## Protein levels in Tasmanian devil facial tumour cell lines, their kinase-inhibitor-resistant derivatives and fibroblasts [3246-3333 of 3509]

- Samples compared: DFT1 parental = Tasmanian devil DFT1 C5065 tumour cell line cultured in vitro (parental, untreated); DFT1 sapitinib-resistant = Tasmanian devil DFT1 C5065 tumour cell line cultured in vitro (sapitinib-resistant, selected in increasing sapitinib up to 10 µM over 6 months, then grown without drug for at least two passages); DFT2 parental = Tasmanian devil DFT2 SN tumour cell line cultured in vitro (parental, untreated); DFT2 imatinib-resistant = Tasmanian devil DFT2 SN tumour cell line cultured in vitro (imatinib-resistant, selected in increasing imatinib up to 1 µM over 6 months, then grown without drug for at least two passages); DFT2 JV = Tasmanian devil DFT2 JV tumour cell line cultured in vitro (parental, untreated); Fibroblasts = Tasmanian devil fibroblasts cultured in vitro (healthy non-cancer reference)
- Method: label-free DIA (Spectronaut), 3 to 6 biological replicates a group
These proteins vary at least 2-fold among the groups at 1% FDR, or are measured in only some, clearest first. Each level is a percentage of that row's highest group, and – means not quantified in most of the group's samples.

ABC-type uncharacterized transport system domain-containing protein (IFT52): DFT1 parental = 46, DFT1 sapitinib-resistant = 49, DFT2 parental = 42, DFT2 imatinib-resistant = 46, DFT2 JV = 41, Fibroblasts = 100; Serum response factor-binding protein 1 (SRFBP1): DFT1 parental = 100, DFT1 sapitinib-resistant = 67, DFT2 parental = 54, DFT2 imatinib-resistant = 67, DFT2 JV = 53, Fibroblasts = 44; Transmembrane protein 14C (LOC100923659): DFT1 parental = 100, DFT1 sapitinib-resistant = 84, DFT2 parental = 50, DFT2 imatinib-resistant = 54, DFT2 JV = 73, Fibroblasts = 77; AP2 associated kinase 1 (AAK1): DFT1 parental = 37, DFT1 sapitinib-resistant = 68, DFT2 parental = 78, DFT2 imatinib-resistant = 69, DFT2 JV = 100, Fibroblasts = 71; Rac/Cdc42 guanine nucleotide exchange factor 6 (ARHGEF6): DFT1 parental = 43, DFT1 sapitinib-resistant = 39, DFT2 parental = 85, DFT2 imatinib-resistant = 46, DFT2 JV = 100, Fibroblasts = 42; Proliferating cell nuclear antigen (PCNA): DFT1 parental = 65, DFT1 sapitinib-resistant = 81, DFT2 parental = 81, DFT2 imatinib-resistant = 100, DFT2 JV = 70, Fibroblasts = 50; Nuclear envelope integral membrane protein 2 (NEMP2): DFT1 parental = 62, DFT1 sapitinib-resistant = 60, DFT2 parental = 68, DFT2 imatinib-resistant = 81, DFT2 JV = 100, Fibroblasts = 44; Myotubularin related protein 12 (MTMR12): DFT1 parental = 43, DFT1 sapitinib-resistant = 46, DFT2 parental = 39, DFT2 imatinib-resistant = 36, DFT2 JV = 47, Fibroblasts = 100; Retinitis pigmentosa GTPase regulator (RPGR): DFT1 parental = 90, DFT1 sapitinib-resistant = 100, DFT2 parental = –, DFT2 imatinib-resistant = 41, DFT2 JV = 66, Fibroblasts = –; Ribonuclease P/MRP protein subunit POP5 (POP5): DFT1 parental = 94, DFT1 sapitinib-resistant = 100, DFT2 parental = 52, DFT2 imatinib-resistant = 74, DFT2 JV = 81, Fibroblasts = 43; Adenine phosphoribosyltransferase (APRT): DFT1 parental = 47, DFT1 sapitinib-resistant = 47, DFT2 parental = 87, DFT2 imatinib-resistant = 59, DFT2 JV = 100, Fibroblasts = 66; BLOC-1 related complex subunit 6 (BORCS6): DFT1 parental = 60, DFT1 sapitinib-resistant = 100, DFT2 parental = 57, DFT2 imatinib-resistant = 54, DFT2 JV = 73, Fibroblasts = 46; ITPRIP like 2 (ITPRIPL2): DFT1 parental = 41, DFT1 sapitinib-resistant = 41, DFT2 parental = 47, DFT2 imatinib-resistant = 49, DFT2 JV = 48, Fibroblasts = 100; LysM domain-containing protein (LYSMD1): DFT1 parental = 73, DFT1 sapitinib-resistant = 42, DFT2 parental = 83, DFT2 imatinib-resistant = 68, DFT2 JV = 100, Fibroblasts = 79; Laminin subunit beta 1 (LAMB1): DFT1 parental = 46, DFT1 sapitinib-resistant = 43, DFT2 parental = 46, DFT2 imatinib-resistant = 63, DFT2 JV = 54, Fibroblasts = 100; Protein phosphatase 4 regulatory subunit 4 (PPP4R4): DFT1 parental = 69, DFT1 sapitinib-resistant = 74, DFT2 parental = 56, DFT2 imatinib-resistant = 45, DFT2 JV = 69, Fibroblasts = 100; TLE family member 3, transcriptional corepressor (TLE3): DFT1 parental = 63, DFT1 sapitinib-resistant = 49, DFT2 parental = 100, DFT2 imatinib-resistant = 81, DFT2 JV = 84, Fibroblasts = 76; Coiled-coil domain containing 160 (CCDC160): DFT1 parental = 76, DFT1 sapitinib-resistant = 100, DFT2 parental = –, DFT2 imatinib-resistant = –, DFT2 JV = 36, Fibroblasts = –; Steroid sulfatase (STS): DFT1 parental = 69, DFT1 sapitinib-resistant = 56, DFT2 parental = 48, DFT2 imatinib-resistant = 51, DFT2 JV = 56, Fibroblasts = 100; RING-type domain-containing protein (MEX3B): DFT1 parental = –, DFT1 sapitinib-resistant = –, DFT2 parental = 61, DFT2 imatinib-resistant = 96, DFT2 JV = 100, Fibroblasts = 48; Cystatin domain-containing protein (LOC100915208): DFT1 parental = 42, DFT1 sapitinib-resistant = 39, DFT2 parental = 100, DFT2 imatinib-resistant = 59, DFT2 JV = 71, Fibroblasts = 35.
TFIIS central domain-containing protein (SPOCD1): DFT1 parental = 27, DFT1 sapitinib-resistant = 23, DFT2 parental = –, DFT2 imatinib-resistant = 100, DFT2 JV = –, Fibroblasts = –; NADH:ubiquinone oxidoreductase complex assembly factor 2 (NDUFAF2): DFT1 parental = 73, DFT1 sapitinib-resistant = 100, DFT2 parental = 56, DFT2 imatinib-resistant = 42, DFT2 JV = 52, Fibroblasts = 67; FERM domain-containing protein (EPB41L1): DFT1 parental = 50, DFT1 sapitinib-resistant = 53, DFT2 parental = –, DFT2 imatinib-resistant = –, DFT2 JV = –, Fibroblasts = 100; Inositol-3-phosphate synthase 1 (ISYNA1): DFT1 parental = 100, DFT1 sapitinib-resistant = 84, DFT2 parental = 56, DFT2 imatinib-resistant = 49, DFT2 JV = 41, Fibroblasts = 54; Major facilitator superfamily domain containing 6 (MFSD6): DFT1 parental = 46, DFT1 sapitinib-resistant = 53, DFT2 parental = 59, DFT2 imatinib-resistant = 100, DFT2 JV = 69, Fibroblasts = 66; TM2 domain containing 3 (TM2D3): DFT1 parental = 38, DFT1 sapitinib-resistant = 39, DFT2 parental = 56, DFT2 imatinib-resistant = 50, DFT2 JV = 44, Fibroblasts = 100; Structural maintenance of chromosomes protein (SMC4): DFT1 parental = 46, DFT1 sapitinib-resistant = 60, DFT2 parental = 91, DFT2 imatinib-resistant = 100, DFT2 JV = 97, Fibroblasts = 85; Isoaspartyl peptidase/L-asparaginase (ASRGL1): DFT1 parental = 46, DFT1 sapitinib-resistant = 68, DFT2 parental = 100, DFT2 imatinib-resistant = 76, DFT2 JV = 94, Fibroblasts = 54; Microtubule interacting and trafficking domain containing 1 (MITD1): DFT1 parental = 100, DFT1 sapitinib-resistant = 100, DFT2 parental = 68, DFT2 imatinib-resistant = 42, DFT2 JV = 60, Fibroblasts = 96; Influenza virus NS1A binding protein (IVNS1ABP): DFT1 parental = 83, DFT1 sapitinib-resistant = 76, DFT2 parental = 40, DFT2 imatinib-resistant = 49, DFT2 JV = 58, Fibroblasts = 100; Ubiquinone biosynthesis O-methyltransferase, mitochondrial (COQ3): DFT1 parental = 100, DFT1 sapitinib-resistant = 78, DFT2 parental = 46, DFT2 imatinib-resistant = 54, DFT2 JV = 47, Fibroblasts = 68; Mitogen-activated protein kinase kinase 3 (MAP2K3): DFT1 parental = 48, DFT1 sapitinib-resistant = 50, DFT2 parental = 99, DFT2 imatinib-resistant = 82, DFT2 JV = 76, Fibroblasts = 100; Transmembrane protein 41B (TMEM41B): DFT1 parental = 56, DFT1 sapitinib-resistant = 53, DFT2 parental = 45, DFT2 imatinib-resistant = 50, DFT2 JV = 60, Fibroblasts = 100; DNA ligase (LIG4): DFT1 parental = 70, DFT1 sapitinib-resistant = 100, DFT2 parental = 51, DFT2 imatinib-resistant = 54, DFT2 JV = 52, Fibroblasts = 46; D-aminoacyl-tRNA deacylase (DTD1): DFT1 parental = 83, DFT1 sapitinib-resistant = 100, DFT2 parental = 67, DFT2 imatinib-resistant = 45, DFT2 JV = 56, Fibroblasts = 48; Transcription initiation factor IIA gamma chain (GTF2A2): DFT1 parental = 100, DFT1 sapitinib-resistant = 95, DFT2 parental = 69, DFT2 imatinib-resistant = 53, DFT2 JV = 69, Fibroblasts = 38; PC4 and SFRS1 interacting protein 1 (PSIP1): DFT1 parental = 100, DFT1 sapitinib-resistant = 87, DFT2 parental = 48, DFT2 imatinib-resistant = 62, DFT2 JV = 59, Fibroblasts = 44; Flap endonuclease 1 (FEN1): DFT1 parental = 92, DFT1 sapitinib-resistant = 79, DFT2 parental = 100, DFT2 imatinib-resistant = 91, DFT2 JV = 99, Fibroblasts = 44; U6 snRNA-associated Sm-like protein LSm8 (LSM8): DFT1 parental = 100, DFT1 sapitinib-resistant = 84, DFT2 parental = 59, DFT2 imatinib-resistant = 49, DFT2 JV = 55, Fibroblasts = 67; Inositol hexakisphosphate and diphosphoinositol-pentakisphosphate kinase (PPIP5K1): DFT1 parental = 100, DFT1 sapitinib-resistant = 97, DFT2 parental = –, DFT2 imatinib-resistant = 42, DFT2 JV = 63, Fibroblasts = 55; RING-type domain-containing protein (CGRRF1): DFT1 parental = 89, DFT1 sapitinib-resistant = 75, DFT2 parental = 46, DFT2 imatinib-resistant = 55, DFT2 JV = 43, Fibroblasts = 100.
Peroxisomal biogenesis factor 11 gamma (PEX11G): DFT1 parental = 100, DFT1 sapitinib-resistant = 84, DFT2 parental = 44, DFT2 imatinib-resistant = 47, DFT2 JV = 63, Fibroblasts = 48; Phosphoglycerate kinase (PGK1): DFT1 parental = 78, DFT1 sapitinib-resistant = 69, DFT2 parental = 41, DFT2 imatinib-resistant = 49, DFT2 JV = 45, Fibroblasts = 100; Rho GTPase activating protein 31 (ARHGAP31): DFT1 parental = 57, DFT1 sapitinib-resistant = 36, DFT2 parental = 100, DFT2 imatinib-resistant = 53, DFT2 JV = 73, Fibroblasts = 74; Nuclear autoantigenic sperm protein (NASP): DFT1 parental = 70, DFT1 sapitinib-resistant = 69, DFT2 parental = 84, DFT2 imatinib-resistant = 100, DFT2 JV = 95, Fibroblasts = 49; Zinc finger and BTB domain containing 21 (ZBTB21): DFT1 parental = 100, DFT1 sapitinib-resistant = 81, DFT2 parental = 72, DFT2 imatinib-resistant = 40, DFT2 JV = 64, Fibroblasts = 49; Calcium-transporting ATPase (ATP2C1): DFT1 parental = 49, DFT1 sapitinib-resistant = 55, DFT2 parental = 73, DFT2 imatinib-resistant = 83, DFT2 JV = 74, Fibroblasts = 100; Biogenesis of lysosome-related organelles complex 1 subunit 1 (BLOC1S1): DFT1 parental = 89, DFT1 sapitinib-resistant = 100, DFT2 parental = 54, DFT2 imatinib-resistant = 46, DFT2 JV = 81, Fibroblasts = 94; Programmed cell death protein 2 C-terminal domain-containing protein (PDCD2L): DFT1 parental = 50, DFT1 sapitinib-resistant = 55, DFT2 parental = 78, DFT2 imatinib-resistant = 100, DFT2 JV = 64, Fibroblasts = 47; Spliceosome-associated protein CWC15 homolog (G3VB27): DFT1 parental = 100, DFT1 sapitinib-resistant = 77, DFT2 parental = 52, DFT2 imatinib-resistant = 48, DFT2 JV = 51, Fibroblasts = 56; PWP1 homolog, endonuclein (PWP1): DFT1 parental = 80, DFT1 sapitinib-resistant = 84, DFT2 parental = 67, DFT2 imatinib-resistant = 100, DFT2 JV = 81, Fibroblasts = 46; Prostaglandin reductase 2 (PTGR2): DFT1 parental = 90, DFT1 sapitinib-resistant = 100, DFT2 parental = 96, DFT2 imatinib-resistant = 83, DFT2 JV = 95, Fibroblasts = 50; PDZ and LIM domain 4 (PDLIM4): DFT1 parental = 100, DFT1 sapitinib-resistant = 83, DFT2 parental = 46, DFT2 imatinib-resistant = 56, DFT2 JV = 56, Fibroblasts = 70; Zinc finger protein 516 (ZNF516): DFT1 parental = 97, DFT1 sapitinib-resistant = 100, DFT2 parental = 88, DFT2 imatinib-resistant = 45, DFT2 JV = 86, Fibroblasts = 76; Histidine triad nucleotide binding protein 3 (HINT3): DFT1 parental = 100, DFT1 sapitinib-resistant = 91, DFT2 parental = 48, DFT2 imatinib-resistant = 46, DFT2 JV = 60, Fibroblasts = 53; Zinc finger protein 687 (ZNF687): DFT1 parental = 94, DFT1 sapitinib-resistant = 100, DFT2 parental = 84, DFT2 imatinib-resistant = 79, DFT2 JV = 63, Fibroblasts = 36; LIM zinc-binding domain-containing protein (LIMCH1): DFT1 parental = 57, DFT1 sapitinib-resistant = 36, DFT2 parental = 100, DFT2 imatinib-resistant = 59, DFT2 JV = 93, Fibroblasts = 37; Bardet-Biedl syndrome 2 protein homolog (BBS2): DFT1 parental = 94, DFT1 sapitinib-resistant = 100, DFT2 parental = 65, DFT2 imatinib-resistant = 71, DFT2 JV = 72, Fibroblasts = 36; PHD finger protein 2 (PHF2): DFT1 parental = 62, DFT1 sapitinib-resistant = 50, DFT2 parental = 78, DFT2 imatinib-resistant = 68, DFT2 JV = 100, Fibroblasts = 57; Programmed cell death 11 (PDCD11): DFT1 parental = 100, DFT1 sapitinib-resistant = 78, DFT2 parental = 54, DFT2 imatinib-resistant = 77, DFT2 JV = 49, Fibroblasts = 53; ORM1-like protein (ORMDL2): DFT1 parental = 100, DFT1 sapitinib-resistant = 93, DFT2 parental = 64, DFT2 imatinib-resistant = 43, DFT2 JV = 71, Fibroblasts = 44; TFIIS-type domain-containing protein (A0A7N4P8U5): DFT1 parental = 100, DFT1 sapitinib-resistant = 86, DFT2 parental = 61, DFT2 imatinib-resistant = 56, DFT2 JV = 59, Fibroblasts = 50.
S-adenosylmethionine synthase (MAT1A): DFT1 parental = 100, DFT1 sapitinib-resistant = 95, DFT2 parental = 62, DFT2 imatinib-resistant = 61, DFT2 JV = 60, Fibroblasts = 49; WD repeat domain 83 (WDR83): DFT1 parental = 100, DFT1 sapitinib-resistant = 68, DFT2 parental = 37, DFT2 imatinib-resistant = 41, DFT2 JV = 46, Fibroblasts = 44; Survival motor neuron domain containing 1 (SMNDC1): DFT1 parental = 100, DFT1 sapitinib-resistant = 83, DFT2 parental = 59, DFT2 imatinib-resistant = 81, DFT2 JV = 46, Fibroblasts = 48; C2H2-type domain-containing protein (LOC105749457): DFT1 parental = 58, DFT1 sapitinib-resistant = –, DFT2 parental = 91, DFT2 imatinib-resistant = 100, DFT2 JV = 78, Fibroblasts = 45; Chromo domain-containing protein (A0A7N4V4B4): DFT1 parental = 49, DFT1 sapitinib-resistant = 48, DFT2 parental = 43, DFT2 imatinib-resistant = 62, DFT2 JV = 50, Fibroblasts = 100; Kinesin family member 4A (KIF4A): DFT1 parental = 65, DFT1 sapitinib-resistant = 66, DFT2 parental = 100, DFT2 imatinib-resistant = 97, DFT2 JV = 89, Fibroblasts = 46; Ribonucleoprotein, PTB binding 2 (RAVER2): DFT1 parental = –, DFT1 sapitinib-resistant = –, DFT2 parental = 45, DFT2 imatinib-resistant = 55, DFT2 JV = 86, Fibroblasts = 100; AP-5 complex subunit mu-1 (AP5M1): DFT1 parental = 59, DFT1 sapitinib-resistant = 64, DFT2 parental = 51, DFT2 imatinib-resistant = 43, DFT2 JV = 53, Fibroblasts = 100; Centrosomal protein of 44 kDa (CEP44): DFT1 parental = 47, DFT1 sapitinib-resistant = 100, DFT2 parental = 61, DFT2 imatinib-resistant = 38, DFT2 JV = 86, Fibroblasts = –; Leucine zipper putative tumor suppressor 2 (LZTS2): DFT1 parental = 61, DFT1 sapitinib-resistant = 79, DFT2 parental = 97, DFT2 imatinib-resistant = 92, DFT2 JV = 100, Fibroblasts = 49; Jupiter microtubule associated homolog 2 (JPT2): DFT1 parental = 47, DFT1 sapitinib-resistant = 43, DFT2 parental = 69, DFT2 imatinib-resistant = 70, DFT2 JV = 63, Fibroblasts = 100; STARD3 N-terminal like (STARD3NL): DFT1 parental = 42, DFT1 sapitinib-resistant = 100, DFT2 parental = 41, DFT2 imatinib-resistant = 57, DFT2 JV = 73, Fibroblasts = 40; Mitochondrial import inner membrane translocase subunit (TIMM9): DFT1 parental = 100, DFT1 sapitinib-resistant = 97, DFT2 parental = 55, DFT2 imatinib-resistant = 43, DFT2 JV = 57, Fibroblasts = 67; Lactate dehydrogenase D (LDHD): DFT1 parental = 98, DFT1 sapitinib-resistant = 100, DFT2 parental = 63, DFT2 imatinib-resistant = 41, DFT2 JV = 57, Fibroblasts = 98; WD repeat containing, antisense to TP73 (WRAP73): DFT1 parental = 76, DFT1 sapitinib-resistant = 100, DFT2 parental = 57, DFT2 imatinib-resistant = 45, DFT2 JV = 49, Fibroblasts = 55; Fibronectin type-III domain-containing protein (LOC100932920): DFT1 parental = 71, DFT1 sapitinib-resistant = 100, DFT2 parental = –, DFT2 imatinib-resistant = 39, DFT2 JV = –, Fibroblasts = 97; phytanoyl-CoA dioxygenase (PHYH): DFT1 parental = 89, DFT1 sapitinib-resistant = 100, DFT2 parental = 49, DFT2 imatinib-resistant = 64, DFT2 JV = 78, Fibroblasts = 91; Large ribosomal subunit protein P2 (RPLP2): DFT1 parental = 49, DFT1 sapitinib-resistant = 55, DFT2 parental = 72, DFT2 imatinib-resistant = 69, DFT2 JV = 61, Fibroblasts = 100; AlkB homolog 4, lysine demethylase (ALKBH4): DFT1 parental = 45, DFT1 sapitinib-resistant = 62, DFT2 parental = 96, DFT2 imatinib-resistant = 100, DFT2 JV = 67, Fibroblasts = 52; G protein-coupled receptor kinase (GRK3): DFT1 parental = 63, DFT1 sapitinib-resistant = 62, DFT2 parental = 64, DFT2 imatinib-resistant = 100, DFT2 JV = 42, Fibroblasts = 82; Rho GTPase activating protein 21 (ARHGAP21): DFT1 parental = 70, DFT1 sapitinib-resistant = 100, DFT2 parental = 43, DFT2 imatinib-resistant = 81, DFT2 JV = 60, Fibroblasts = 84.
Mitogen-activated protein kinase 8 interacting protein 3 (MAPK8IP3): DFT1 parental = 100, DFT1 sapitinib-resistant = 90, DFT2 parental = 66, DFT2 imatinib-resistant = 58, DFT2 JV = 87, Fibroblasts = 45; CDK2 associated cullin domain 1 (CACUL1): DFT1 parental = 61, DFT1 sapitinib-resistant = 100, DFT2 parental = 71, DFT2 imatinib-resistant = 83, DFT2 JV = 75, Fibroblasts = 42; BCL9 like (BCL9L): DFT1 parental = 51, DFT1 sapitinib-resistant = 45, DFT2 parental = 77, DFT2 imatinib-resistant = 66, DFT2 JV = 88, Fibroblasts = 100; Kinesin family member 13B (KIF13B): DFT1 parental = 50, DFT1 sapitinib-resistant = 75, DFT2 parental = 100, DFT2 imatinib-resistant = 81, DFT2 JV = 69, Fibroblasts = 69.